Fecal amino acids, amines and nucleosides in germ-free mice and in mice colonized with Escherichia coli, Bacteroides acidifaciens or a Clostridia consortium

Germ-free adult C57BL/6 mice were kept sterile or colonized by gavage with one of three microbial inputs: Escherichia coli, Bacteroides acidifaciens, or a Clostridia consortium. Fecal extracts were analysed by capillary electrophoresis time-of-flight mass spectrometry for charged small metabolites such as amino acids, amines and nucleosides. The wider study concerns why newborn mice, whose gut lacks Clostridiales, resist enteric pathogens poorly.

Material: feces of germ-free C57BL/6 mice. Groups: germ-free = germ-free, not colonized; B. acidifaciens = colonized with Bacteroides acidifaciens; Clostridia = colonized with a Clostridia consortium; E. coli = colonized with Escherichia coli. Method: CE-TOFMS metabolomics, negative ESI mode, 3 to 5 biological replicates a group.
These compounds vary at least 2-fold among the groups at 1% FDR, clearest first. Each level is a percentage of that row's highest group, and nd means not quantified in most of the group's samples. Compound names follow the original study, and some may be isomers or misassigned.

Name	germ-free	B. acidifaciens	Clostridia	E. coli
5-Aminopentanoic acid	<1	<1	100	<1
Cystine	100	<1	<1	10
N1,N8-Diacetylspermidine	1	1	100	7
Cadaverine	<1	<1	<1	100
Deoxycytidine	100	5	6	2
N-Acetylputrescine	6	5	100	30
Threonine	100	3	15	3
Guanosine	100	7	16	3
N-Acetylornithine	5	4	100	4
Deoxyguanosine	100	4	8	7
Hypoxanthine	49	14	100	3
Serine	100	17	17	3
Asparagine	100	4	20	4
Ophthalmic acid	100	26	6	54
Cytidine	100	8	47	5
Ala-Ala	4	8	100	15
Adenine	5	100	44	5
beta-Alanine	14	6	100	7
Tryptophan	100	51	31	4
Glutamine	78	7	16	100
Isoleucine	36	5	59	100
Leucine	41	8	72	100
gamma-Butyrobetaine	19	8	95	100
Ectoine	100	4	12	6
Thiamine	100	7	22	28
Homoserine	11	29	100	7
5-Hydroxyindoleacetic acid	11	46	100	6
CAR 2:0	100	74	11	21
Valine	38	8	52	100
Choline	25	36	8	100
GABA	28	13	100	21
Glucosamine	100	13	26	15
Agmatine	8	33	89	100
Carnitine	100	45	17	9
Histidine	36	10	12	100
Methionine sulfoxide	36	11	100	17
Putrescine	9	6	16	100
5'-Methylthioadenosine	14	19	100	10
Nicotinamide	58	60	100	13
Tyrosine	29	10	29	100
Citrulline	58	19	13	100
Xanthosine	100	27	50	14
S-Adenosylmethionine	11	19	100	6
Inosine	71	26	100	10
N-Acetylglucosamine	100	28	70	17
5-Hydroxylysine	54	100	17	51
1-Methylhistamine	100	16	17	6
Histamine	100	11	75	64
N6,N6,N6-Trimethyllysine	100	48	16	66
Phenylalanine	35	15	48	100
Argininosuccinic acid	100	69	15	47
1-Methyladenosine	100	51	11	13
Methionine	41	17	61	100
Arginine	65	19	63	100
Thymine	100	33	19	76
Cyclohexylamine	64	13	100	13
N8-Acetylspermidine	22	17	22	100
Glucosaminic acid	88	100	25	75
N-Acetylhistamine	33	22	100	22
Adenosine	20	100	100	20
Urocanic acid	28	100	29	20
Taurine	48	100	79	10
2-Aminoadipic acid	73	50	100	19
N-Acetylvaline	100	23	36	12
Carnosine	100	25	75	50
Guanidinosuccinic acid	100	38	17	21
3-Aminoisobutyric acid	100	45	35	14
DOPA	19	27	27	100
Pipecolic acid	100	35	95	18
1-Methylnicotinamide	100	44	22	19
Mannosamine	100	72	27	86
SDMA	100	53	41	20
Allantoin	96	100	33	20
Glu-Glu	21	33	24	100
Indole-3-acetamide	32	50	100	32
Betaine aldehyde	30	28	100	36
Tyramine	58	33	100	33
Pyridoxal	49	52	100	29
Lysine	100	30	59	39
Alanine	41	26	100	74
N6-Acetyllysine	49	27	100	100
3-Methylguanine	33	87	27	100
1-Amino-2-propanol	27	33	50	100
Creatinine	100	33	54	32
5-Aminolevulinic acid	90	43	100	29
Betonicine	74	44	25	100
Guanine	100	49	65	35
3-Methylhistidine	100	32	84	65
Glycine	100	34	93	84
Gly-Leu	100	42	100	43
N1-Acetylspermidine	51	27	100	67
Uridine	100	56	63	36
alpha-Methylserine	30	70	100	45
Hydroxyproline	100	97	33	74
5-Methylcytosine	50	35	100	50
ADMA	100	48	64	34
Aspartic acid	68	46	100	40
5-Methyl-2'-deoxycytidine	84	63	100	42
Thymidine	100	63	60	48
Pyridoxine	50	50	100	50
Pyridoxamine	50	100	100	100

Germ-free feces carry the highest levels of many amino acids and nucleosides, for example threonine, serine, asparagine, deoxycytidine and guanosine, which fits the absence of microbes that would consume them. Cadaverine is found almost only with E. coli, which decarboxylates lysine. 5-Aminopentanoic acid appears only with Clostridia and fits Stickland fermentation of proline by these anaerobes.